Sphingolipids in mouse choroid/RPE after dietary serine/glycine depletion and dietary rescue

Aged male C57BL/6J mice were kept on a control diet or a diet lacking serine and glycine. Some depleted mice were then switched to a control diet or a serine-supplemented diet for four months, and the choroid and retinal pigment epithelium were dissected for targeted sphingolipid measurement. Serine palmitoyltransferase normally joins serine to palmitoyl-CoA to start sphingolipid synthesis. When serine is scarce it uses alanine instead, which makes 1-deoxysphingolipids that lack the C1 hydroxyl and cannot be broken down by the usual routes.

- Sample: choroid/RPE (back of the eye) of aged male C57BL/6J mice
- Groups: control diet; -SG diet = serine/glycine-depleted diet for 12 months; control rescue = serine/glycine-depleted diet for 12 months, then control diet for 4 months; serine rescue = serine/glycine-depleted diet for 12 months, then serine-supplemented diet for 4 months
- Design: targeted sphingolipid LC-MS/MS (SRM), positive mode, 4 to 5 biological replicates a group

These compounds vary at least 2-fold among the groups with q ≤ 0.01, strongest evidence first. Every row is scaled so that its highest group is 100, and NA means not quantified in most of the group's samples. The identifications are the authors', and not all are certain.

| molecule | control diet | -SG diet | control rescue | serine rescue |
| --- | --- | --- | --- | --- |
| Cer 18:0;O/18:0 | 29 | 100 | 37 | 10 |
| Cer 18:0;O/22:0 | 42 | 100 | 42 | 16 |
| 1-Deoxysphinganine | 47 | 100 | 42 | 18 |
| Cer 18:0;O/20:0 | 42 | 100 | 33 | 15 |
| Cer 18:0;O/24:1 | 62 | 100 | 42 | 23 |

The rows that vary most are 1-deoxysphinganine and its N-acylated 1-deoxydihydroceramides (shown as Cer 18:0;O species with 18:0, 20:0, 22:0 and 24:1 chains). All of them peak on the depleted diet. They sit lowest after serine supplementation, even below the continuous control diet, while a return to the control diet leaves them at levels similar to control.